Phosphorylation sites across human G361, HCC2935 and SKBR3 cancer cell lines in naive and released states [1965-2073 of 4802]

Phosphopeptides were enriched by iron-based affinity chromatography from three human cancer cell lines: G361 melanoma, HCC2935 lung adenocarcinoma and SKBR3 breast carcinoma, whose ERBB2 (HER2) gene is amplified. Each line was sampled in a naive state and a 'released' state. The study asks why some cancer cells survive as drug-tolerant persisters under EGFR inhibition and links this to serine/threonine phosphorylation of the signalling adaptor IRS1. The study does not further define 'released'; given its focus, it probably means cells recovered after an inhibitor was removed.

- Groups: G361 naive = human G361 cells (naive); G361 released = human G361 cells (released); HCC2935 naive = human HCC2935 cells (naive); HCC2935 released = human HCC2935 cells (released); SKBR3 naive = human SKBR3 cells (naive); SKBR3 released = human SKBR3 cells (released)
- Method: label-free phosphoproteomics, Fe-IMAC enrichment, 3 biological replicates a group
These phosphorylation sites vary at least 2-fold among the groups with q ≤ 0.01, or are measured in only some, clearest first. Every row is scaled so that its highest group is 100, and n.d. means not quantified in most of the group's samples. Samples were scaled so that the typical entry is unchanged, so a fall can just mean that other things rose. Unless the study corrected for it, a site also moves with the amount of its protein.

PCYT1A S331 (Choline-phosphate cytidylyltransferase A) [P49585]: G361 naive = 38, G361 released = 42, HCC2935 naive = 90, HCC2935 released = 76, SKBR3 naive = 86, SKBR3 released = 100; ITPRID2 S1134 (Protein ITPRID2) [P28290]: G361 naive = 15, G361 released = 15, HCC2935 naive = n.d., HCC2935 released = 100, SKBR3 naive = n.d., SKBR3 released = n.d.; FHOD1 S523 (FH1/FH2 domain-containing protein 1) [Q9Y613]: G361 naive = 31, G361 released = 27, HCC2935 naive = 100, HCC2935 released = 86, SKBR3 naive = 41, SKBR3 released = n.d.; LMNA S431 (Prelamin-A/C) [P02545]: G361 naive = 90, G361 released = 100, HCC2935 naive = n.d., HCC2935 released = n.d., SKBR3 naive = n.d., SKBR3 released = 20; PXN Y118 (Paxillin) [P49023]: G361 naive = 31, G361 released = 27, HCC2935 naive = 66, HCC2935 released = 100, SKBR3 naive = 50, SKBR3 released = 60; CENPB S156 (Major centromere autoantigen B) [P07199]: G361 naive = 76, G361 released = 84, HCC2935 naive = 28, HCC2935 released = n.d., SKBR3 naive = 72, SKBR3 released = 100; SLTM S551 (SAFB-like transcription modulator) [Q9NWH9]: G361 naive = 100, G361 released = 88, HCC2935 naive = 31, HCC2935 released = 28, SKBR3 naive = 61, SKBR3 released = 33; ZNF217 S441 and/or S445 (Zinc finger protein 217) [O75362]: G361 naive = n.d., G361 released = 18, HCC2935 naive = n.d., HCC2935 released = n.d., SKBR3 naive = 100, SKBR3 released = 84; HYCC1 S321 (Hyccin) [Q9BYI3]: G361 naive = 84, G361 released = 71, HCC2935 naive = 100, HCC2935 released = 75, SKBR3 naive = n.d., SKBR3 released = 17; JUNB S259 (Transcription factor JunB) [P17275]: G361 naive = 16, G361 released = 18, HCC2935 naive = 67, HCC2935 released = 100, SKBR3 naive = n.d., SKBR3 released = 26; MAP1B S1208 (Microtubule-associated protein 1B) [P46821]: G361 naive = n.d., G361 released = 14, HCC2935 naive = 60, HCC2935 released = 100, SKBR3 naive = n.d., SKBR3 released = n.d.; MED26 S447 (Mediator of RNA polymerase II transcription subunit 26) [O95402]: G361 naive = 100, G361 released = 96, HCC2935 naive = 31, HCC2935 released = 42, SKBR3 naive = 32, SKBR3 released = 38; GAB1 T387 (GRB2-associated-binding protein 1) [Q13480]: G361 naive = 27, G361 released = 18, HCC2935 naive = 18, HCC2935 released = n.d., SKBR3 naive = 54, SKBR3 released = 100; SH3GL1 T298 (Endophilin-A2) [Q99961]: G361 naive = 18, G361 released = 18, HCC2935 naive = 100, HCC2935 released = n.d., SKBR3 naive = n.d., SKBR3 released = n.d..
KLC2 S582 (Kinesin light chain 2) [Q9H0B6]: G361 naive = 38, G361 released = 33, HCC2935 naive = 92, HCC2935 released = 100, SKBR3 naive = 61, SKBR3 released = 61; SLC6A6 S21 (Sodium- and chloride-dependent taurine transporter) [P31641]: G361 naive = 100, G361 released = 82, HCC2935 naive = 52, HCC2935 released = n.d., SKBR3 naive = 22, SKBR3 released = n.d.; RPL24 T83 (Large ribosomal subunit protein eL24) [P83731]: G361 naive = n.d., G361 released = n.d., HCC2935 naive = 16, HCC2935 released = 21, SKBR3 naive = 75, SKBR3 released = 100; NUCKS1 S181 (Nuclear ubiquitous casein and cyclin-dependent kinase substrate 1) [Q9H1E3]: G361 naive = 24, G361 released = 22, HCC2935 naive = 100, HCC2935 released = 58, SKBR3 naive = 74, SKBR3 released = 94; PABIR2 S115 (PABIR family member 2) [Q7Z309]: G361 naive = 75, G361 released = 61, HCC2935 naive = 100, HCC2935 released = 69, SKBR3 naive = 24, SKBR3 released = 30; KANSL1 S249 (KAT8 regulatory NSL complex subunit 1) [Q7Z3B3]: G361 naive = 90, G361 released = 100, HCC2935 naive = 72, HCC2935 released = 58, SKBR3 naive = 22, SKBR3 released = 42; MAPK1 Y187 (Mitogen-activated protein kinase 1) [P28482]: G361 naive = 92, G361 released = 77, HCC2935 naive = 13, HCC2935 released = 18, SKBR3 naive = 100, SKBR3 released = 35; PKP2 S154 (Plakophilin-2) [Q99959]: G361 naive = n.d., G361 released = n.d., HCC2935 naive = 45, HCC2935 released = 100, SKBR3 naive = 14, SKBR3 released = 11; MLPH S574 (Melanophilin) [Q9BV36]: G361 naive = 11, G361 released = 20, HCC2935 naive = 38, HCC2935 released = 32, SKBR3 naive = 45, SKBR3 released = 100; NOLC1 T607 (Nucleolar and coiled-body phosphoprotein 1) [Q14978]: G361 naive = n.d., G361 released = n.d., HCC2935 naive = 41, HCC2935 released = 23, SKBR3 naive = 100, SKBR3 released = 90; METTL16 S329 (RNA N(6)-adenosine-methyltransferase METTL16) [Q86W50]: G361 naive = 54, G361 released = 60, HCC2935 naive = 100, HCC2935 released = 88, SKBR3 naive = 27, SKBR3 released = 59; AAK1 S618 (AP2-associated protein kinase 1) [Q2M2I8]: G361 naive = n.d., G361 released = 22, HCC2935 naive = 90, HCC2935 released = 100, SKBR3 naive = 20, SKBR3 released = 32; ZNF692 S231 (Zinc finger protein 692) [Q9BU19]: G361 naive = 100, G361 released = 91, HCC2935 naive = n.d., HCC2935 released = 24, SKBR3 naive = 73, SKBR3 released = 79; FAM13A S727 (Protein FAM13A) [O94988]: G361 naive = 25, G361 released = 27, HCC2935 naive = n.d., HCC2935 released = n.d., SKBR3 naive = 100, SKBR3 released = 58.
RTKN S520 (Rhotekin) [Q9BST9]: G361 naive = 26, G361 released = 28, HCC2935 naive = 91, HCC2935 released = 83, SKBR3 naive = 100, SKBR3 released = 70; PIKFYVE S1544 (1-phosphatidylinositol 3-phosphate 5-kinase) [Q9Y2I7]: G361 naive = 85, G361 released = 100, HCC2935 naive = 58, HCC2935 released = 79, SKBR3 naive = 53, SKBR3 released = 32; PLCH1 S970 (1-phosphatidylinositol 4,5-bisphosphate phosphodiesterase eta-1) [Q4KWH8]: G361 naive = n.d., G361 released = n.d., HCC2935 naive = n.d., HCC2935 released = 12, SKBR3 naive = 100, SKBR3 released = 96; RHPN2 S616 (Rhophilin-2) [Q8IUC4]: G361 naive = n.d., G361 released = 14, HCC2935 naive = n.d., HCC2935 released = n.d., SKBR3 naive = 100, SKBR3 released = n.d.; SNX25 S577 (Sorting nexin-25) [Q9H3E2]: G361 naive = 12, G361 released = 43, HCC2935 naive = n.d., HCC2935 released = 32, SKBR3 naive = 100, SKBR3 released = 69; STK25/STK24 T174 (Serine/threonine-protein kinase 25) [O00506]: G361 naive = 29, G361 released = 16, HCC2935 naive = 49, HCC2935 released = 29, SKBR3 naive = 92, SKBR3 released = 100; CTPS1 S574 (CTP synthase 1) [P17812]: G361 naive = 100, G361 released = 15, HCC2935 naive = 18, HCC2935 released = 15, SKBR3 naive = 48, SKBR3 released = 34; SHROOM3 S1021 (Protein Shroom3) [Q8TF72]: G361 naive = n.d., G361 released = n.d., HCC2935 naive = 60, HCC2935 released = 100, SKBR3 naive = 30, SKBR3 released = 12; CRACDL S934 (CRACD-like protein) [Q6NV74]: G361 naive = n.d., G361 released = n.d., HCC2935 naive = 20, HCC2935 released = 25, SKBR3 naive = 100, SKBR3 released = 78; ZDHHC14 S455 (Palmitoyltransferase ZDHHC14) [Q8IZN3]: G361 naive = 35, G361 released = 28, HCC2935 naive = 100, HCC2935 released = 79, SKBR3 naive = 53, SKBR3 released = 49; DBNL S232 (Drebrin-like protein) [Q9UJU6]: G361 naive = 13, G361 released = 19, HCC2935 naive = 100, HCC2935 released = 69, SKBR3 naive = 40, SKBR3 released = 35; STK10 S13 (Serine/threonine-protein kinase 10) [O94804]: G361 naive = 41, G361 released = n.d., HCC2935 naive = n.d., HCC2935 released = 12, SKBR3 naive = 67, SKBR3 released = 100; MAP1S S759 (Microtubule-associated protein 1S) [Q66K74]: G361 naive = 100, G361 released = 97, HCC2935 naive = 87, HCC2935 released = 78, SKBR3 naive = 24, SKBR3 released = 30; UBE2O S115 ((E3-independent) E2 ubiquitin-conjugating enzyme) [Q9C0C9]: G361 naive = 100, G361 released = 84, HCC2935 naive = n.d., HCC2935 released = 21, SKBR3 naive = 50, SKBR3 released = n.d..
SSB S366 (Lupus La protein) [P05455]: G361 naive = 91, G361 released = 100, HCC2935 naive = 30, HCC2935 released = 36, SKBR3 naive = 41, SKBR3 released = 26; LMO7 S300 (LIM domain only protein 7) [Q8WWI1]: G361 naive = n.d., G361 released = n.d., HCC2935 naive = 100, HCC2935 released = n.d., SKBR3 naive = n.d., SKBR3 released = 15; LMNA S423 (Prelamin-A/C) [P02545]: G361 naive = n.d., G361 released = 64, HCC2935 naive = 100, HCC2935 released = 77, SKBR3 naive = 27, SKBR3 released = 7; RAD51AP1 T66 (RAD51-associated protein 1) [Q96B01]: G361 naive = 36, G361 released = 36, HCC2935 naive = n.d., HCC2935 released = 17, SKBR3 naive = 56, SKBR3 released = 100; ZNF768 S97 (Zinc finger protein 768) [Q9H5H4]: G361 naive = 100, G361 released = 70, HCC2935 naive = 35, HCC2935 released = 31, SKBR3 naive = 42, SKBR3 released = 40; ERBIN S1286 (Erbin) [Q96RT1]: G361 naive = 25, G361 released = 11, HCC2935 naive = 41, HCC2935 released = 46, SKBR3 naive = 100, SKBR3 released = 68; ASAP1 S1027 (Arf-GAP with SH3 domain, ANK repeat and PH domain-containing protein 1) [Q9ULH1]: G361 naive = 100, G361 released = 92, HCC2935 naive = 38, HCC2935 released = 40, SKBR3 naive = 37, SKBR3 released = 36; RIN2 S486 (Ras and Rab interactor 2) [Q8WYP3]: G361 naive = n.d., G361 released = n.d., HCC2935 naive = n.d., HCC2935 released = 33, SKBR3 naive = 100, SKBR3 released = 68; CLMN S619 (Calmin) [Q96JQ2]: G361 naive = 12, G361 released = 11, HCC2935 naive = 100, HCC2935 released = 86, SKBR3 naive = 95, SKBR3 released = 61; DHX29 S200 (ATP-dependent RNA helicase DHX29) [Q7Z478]: G361 naive = 29, G361 released = 29, HCC2935 naive = 100, HCC2935 released = 92, SKBR3 naive = 27, SKBR3 released = 32; ZC3HAV1 T375 (Zinc finger CCCH-type antiviral protein 1) [Q7Z2W4]: G361 naive = 25, G361 released = 12, HCC2935 naive = 27, HCC2935 released = 33, SKBR3 naive = 50, SKBR3 released = 100; SQSTM1 S332 (Sequestosome-1) [Q13501]: G361 naive = 15, G361 released = n.d., HCC2935 naive = n.d., HCC2935 released = 100, SKBR3 naive = n.d., SKBR3 released = n.d.; MPRIP S269 (Myosin phosphatase Rho-interacting protein) [Q6WCQ1]: G361 naive = n.d., G361 released = n.d., HCC2935 naive = 100, HCC2935 released = n.d., SKBR3 naive = 29, SKBR3 released = 20; EIF4EBP1 S65 (Eukaryotic translation initiation factor 4E-binding protein 1) [Q13541]: G361 naive = 100, G361 released = 49, HCC2935 naive = 23, HCC2935 released = 47, SKBR3 naive = 16, SKBR3 released = 85.
PIKFYVE S299 (1-phosphatidylinositol 3-phosphate 5-kinase) [Q9Y2I7]: G361 naive = 100, G361 released = 94, HCC2935 naive = 50, HCC2935 released = 39, SKBR3 naive = 27, SKBR3 released = 24; S100A11 S6 (Protein S100-A11) [P31949]: G361 naive = 26, G361 released = 35, HCC2935 naive = 55, HCC2935 released = 100, SKBR3 naive = 21, SKBR3 released = 47; SZRD1 S107 (SUZ RNA-binding domain-containing) [Q7Z422]: G361 naive = 100, G361 released = 75, HCC2935 naive = 63, HCC2935 released = 67, SKBR3 naive = 27, SKBR3 released = 66; PARD6B S11 (Partitioning defective 6 homolog beta) [Q9BYG5]: G361 naive = n.d., G361 released = n.d., HCC2935 naive = 19, HCC2935 released = n.d., SKBR3 naive = 65, SKBR3 released = 100; PDS5B S1358 (Sister chromatid cohesion protein PDS5 homolog B) [Q9NTI5]: G361 naive = 100, G361 released = 88, HCC2935 naive = 16, HCC2935 released = 16, SKBR3 naive = 39, SKBR3 released = 48; ERBB2 S1066 (Receptor tyrosine-protein kinase erbB-2) [P04626]: G361 naive = n.d., G361 released = n.d., HCC2935 naive = n.d., HCC2935 released = 19, SKBR3 naive = 100, SKBR3 released = 87; FRMD4A S800 (FERM domain-containing protein 4A) [Q9P2Q2]: G361 naive = 99, G361 released = 100, HCC2935 naive = n.d., HCC2935 released = n.d., SKBR3 naive = 37, SKBR3 released = 30; FARP1 S427 (FERM, ARHGEF and pleckstrin domain-containing protein 1) [Q9Y4F1]: G361 naive = 80, G361 released = 99, HCC2935 naive = 100, HCC2935 released = 90, SKBR3 naive = 49, SKBR3 released = 30; C2CD3 S2114 (C2 domain-containing protein 3) [Q4AC94]: G361 naive = 24, G361 released = 19, HCC2935 naive = 100, HCC2935 released = n.d., SKBR3 naive = 31, SKBR3 released = n.d.; MAP1B S970 (Microtubule-associated protein 1B) [P46821]: G361 naive = 12, G361 released = n.d., HCC2935 naive = 81, HCC2935 released = 100, SKBR3 naive = n.d., SKBR3 released = n.d.; RSL1D1 S361 (Ribosomal L1 domain-containing protein 1) [O76021]: G361 naive = 27, G361 released = 35, HCC2935 naive = 37, HCC2935 released = 45, SKBR3 naive = n.d., SKBR3 released = 100; TCOF1 S1350 (Treacle protein) [Q13428]: G361 naive = 25, G361 released = 29, HCC2935 naive = 27, HCC2935 released = 38, SKBR3 naive = 100, SKBR3 released = 88; PDZD8 S521 (PDZ domain-containing protein 8) [Q8NEN9]: G361 naive = 28, G361 released = 17, HCC2935 naive = 100, HCC2935 released = 85, SKBR3 naive = n.d., SKBR3 released = n.d.; CLASP2 S585 (CLIP-associating protein 2) [O75122]: G361 naive = 51, G361 released = 51, HCC2935 naive = 24, HCC2935 released = n.d., SKBR3 naive = 100, SKBR3 released = 100.
ITPKB S264 (Inositol-trisphosphate 3-kinase B) [P27987]: G361 naive = 100, G361 released = 66, HCC2935 naive = 15, HCC2935 released = 14, SKBR3 naive = n.d., SKBR3 released = n.d.; SPTBN1 T2320 (Spectrin beta chain, non-erythrocytic 1) [Q01082]: G361 naive = 100, G361 released = 91, HCC2935 naive = 59, HCC2935 released = 58, SKBR3 naive = 17, SKBR3 released = 13; NIBAN2 S681 (Protein Niban 2) [Q96TA1]: G361 naive = 27, G361 released = 24, HCC2935 naive = n.d., HCC2935 released = n.d., SKBR3 naive = 100, SKBR3 released = 100; GPI T109 (Glucose-6-phosphate isomerase) [P06744]: G361 naive = 100, G361 released = 92, HCC2935 naive = 22, HCC2935 released = 24, SKBR3 naive = 53, SKBR3 released = 43; NEK1 S1052 (Serine/threonine-protein kinase Nek1) [Q96PY6]: G361 naive = 58, G361 released = 42, HCC2935 naive = 93, HCC2935 released = 100, SKBR3 naive = 22, SKBR3 released = 48; AFAP1L2 T541 (Actin filament-associated protein 1-like 2) [Q8N4X5]: G361 naive = n.d., G361 released = n.d., HCC2935 naive = 82, HCC2935 released = 100, SKBR3 naive = 20, SKBR3 released = n.d.; RAB11FIP5 S286 (Rab11 family-interacting protein 5) [Q9BXF6]: G361 naive = 31, G361 released = 36, HCC2935 naive = 63, HCC2935 released = 100, SKBR3 naive = 25, SKBR3 released = 22; PCM1 S68 (Pericentriolar material 1 protein) [Q15154]: G361 naive = 30, G361 released = 33, HCC2935 naive = 100, HCC2935 released = 92, SKBR3 naive = 59, SKBR3 released = 76; HTATSF1 S702 (17S U2 SnRNP complex component HTATSF1) [O43719]: G361 naive = 18, G361 released = 18, HCC2935 naive = 80, HCC2935 released = 100, SKBR3 naive = 25, SKBR3 released = 33; SCML2 S590 (Sex comb on midleg-like protein 2) [Q9UQR0]: G361 naive = 52, G361 released = 49, HCC2935 naive = n.d., HCC2935 released = 28, SKBR3 naive = 100, SKBR3 released = 93; CHAMP1 S405 (Chromosome alignment-maintaining phosphoprotein 1) [Q96JM3]: G361 naive = 38, G361 released = 41, HCC2935 naive = 48, HCC2935 released = 36, SKBR3 naive = 80, SKBR3 released = 100; KANSL2 T17 (KAT8 regulatory NSL complex subunit 2) [Q9H9L4]: G361 naive = 100, G361 released = 96, HCC2935 naive = 41, HCC2935 released = 45, SKBR3 naive = 32, SKBR3 released = 40; SCRIB S1508 (Protein scribble homolog) [Q14160]: G361 naive = 68, G361 released = 66, HCC2935 naive = 27, HCC2935 released = 42, SKBR3 naive = 100, SKBR3 released = 93; SAMD4B S172 (Protein Smaug homolog 2) [Q5PRF9]: G361 naive = 86, G361 released = 100, HCC2935 naive = n.d., HCC2935 released = n.d., SKBR3 naive = 20, SKBR3 released = 18.
CLMN S419 (Calmin) [Q96JQ2]: G361 naive = 35, G361 released = 27, HCC2935 naive = 45, HCC2935 released = 53, SKBR3 naive = 74, SKBR3 released = 100; FNDC3A S213 (Fibronectin type-III domain-containing protein 3A) [Q9Y2H6]: G361 naive = 76, G361 released = 100, HCC2935 naive = 38, HCC2935 released = 20, SKBR3 naive = 18, SKBR3 released = 25; SRGAP3 S895 (SLIT-ROBO Rho GTPase-activating protein 3) [O43295]: G361 naive = n.d., G361 released = n.d., HCC2935 naive = 20, HCC2935 released = 29, SKBR3 naive = 59, SKBR3 released = 100; ZNF512B T852 (Zinc finger protein 512B) [Q96KM6]: G361 naive = 31, G361 released = 33, HCC2935 naive = 98, HCC2935 released = 100, SKBR3 naive = 29, SKBR3 released = 34; AKAP11 S448 (A-kinase anchor protein 11) [Q9UKA4]: G361 naive = 88, G361 released = 100, HCC2935 naive = 46, HCC2935 released = 45, SKBR3 naive = 33, SKBR3 released = 31; DDX3X S90 (ATP-dependent RNA helicase DDX3X) [O00571]: G361 naive = n.d., G361 released = n.d., HCC2935 naive = 17, HCC2935 released = 15, SKBR3 naive = n.d., SKBR3 released = 100; AKAP13 S2728 (A-kinase anchor protein 13) [Q12802]: G361 naive = 46, G361 released = 33, HCC2935 naive = 92, HCC2935 released = 100, SKBR3 naive = 30, SKBR3 released = 38; NHSL3 S669 and/or S673 (NHS-like protein 3) [Q9P206]: G361 naive = 26, G361 released = 26, HCC2935 naive = 90, HCC2935 released = 74, SKBR3 naive = 100, SKBR3 released = 80; IFI35 S36 (Interferon-induced 35 kDa protein) [P80217]: G361 naive = 94, G361 released = n.d., HCC2935 naive = n.d., HCC2935 released = 17, SKBR3 naive = n.d., SKBR3 released = 100; KHDRBS1 S20 (KH domain-containing, RNA-binding, signal transduction-associated protein 1) [Q07666]: G361 naive = 98, G361 released = 100, HCC2935 naive = 26, HCC2935 released = 39, SKBR3 naive = 27, SKBR3 released = 28; HAUS6 S908 (HAUS augmin-like complex subunit 6) [Q7Z4H7]: G361 naive = 100, G361 released = 83, HCC2935 naive = n.d., HCC2935 released = n.d., SKBR3 naive = 25, SKBR3 released = n.d.; SH3BP2 S416 (SH3 domain-binding protein 2) [P78314]: G361 naive = 31, G361 released = 29, HCC2935 naive = 71, HCC2935 released = 100, SKBR3 naive = n.d., SKBR3 released = 59; TJP2 T1027 (Tight junction protein 2) [Q9UDY2]: G361 naive = n.d., G361 released = n.d., HCC2935 naive = 100, HCC2935 released = 72, SKBR3 naive = 45, SKBR3 released = 40; PI4KA S1436 (Phosphatidylinositol 4-kinase alpha) [P42356]: G361 naive = 36, G361 released = 26, HCC2935 naive = 80, HCC2935 released = 100, SKBR3 naive = 20, SKBR3 released = 20.
SHANK2 S444 (SH3 and multiple ankyrin repeat domains protein 2) [Q9UPX8]: G361 naive = n.d., G361 released = n.d., HCC2935 naive = 100, HCC2935 released = 76, SKBR3 naive = n.d., SKBR3 released = 15; RBL2 S413 (Retinoblastoma-like protein 2) [Q08999]: G361 naive = 100, G361 released = 61, HCC2935 naive = 58, HCC2935 released = 73, SKBR3 naive = 14, SKBR3 released = 16; DOCK9 S21 (Dedicator of cytokinesis protein 9) [Q9BZ29]: G361 naive = n.d., G361 released = n.d., HCC2935 naive = 24, HCC2935 released = 25, SKBR3 naive = 72, SKBR3 released = 100; SLC35B2 S427 (Adenosine 3'-phospho 5'-phosphosulfate transporter 1) [Q8TB61]: G361 naive = 33, G361 released = 31, HCC2935 naive = 100, HCC2935 released = 76, SKBR3 naive = 34, SKBR3 released = 38; DDX3X S82 (ATP-dependent RNA helicase DDX3X) [O00571]: G361 naive = 15, G361 released = n.d., HCC2935 naive = 24, HCC2935 released = 31, SKBR3 naive = 100, SKBR3 released = 93; AMFR S542 (E3 ubiquitin-protein ligase AMFR) [Q9UKV5]: G361 naive = 37, G361 released = 29, HCC2935 naive = 47, HCC2935 released = 50, SKBR3 naive = 100, SKBR3 released = 49; MAPKBP1 S827 (Mitogen-activated protein kinase-binding protein 1) [O60336]: G361 naive = 100, G361 released = 70, HCC2935 naive = n.d., HCC2935 released = 30, SKBR3 naive = 33, SKBR3 released = 22; MARK3 S400 (MAP/microtubule affinity-regulating kinase 3) [P27448]: G361 naive = 100, G361 released = n.d., HCC2935 naive = 33, HCC2935 released = n.d., SKBR3 naive = 20, SKBR3 released = 24; ANKZF1 S675 (tRNA endonuclease ANKZF1) [Q9H8Y5]: G361 naive = 28, G361 released = 23, HCC2935 naive = 30, HCC2935 released = 26, SKBR3 naive = 100, SKBR3 released = 82; TOR1AIP2 S120 (Torsin-1A-interacting protein 2) [Q8NFQ8]: G361 naive = 28, G361 released = 16, HCC2935 naive = n.d., HCC2935 released = 100, SKBR3 naive = n.d., SKBR3 released = 38; GBF1 S1299 (Golgi-specific brefeldin A-resistance guanine nucleotide exchange factor 1) [Q92538]: G361 naive = 67, G361 released = n.d., HCC2935 naive = 99, HCC2935 released = 100, SKBR3 naive = 31, SKBR3 released = 36.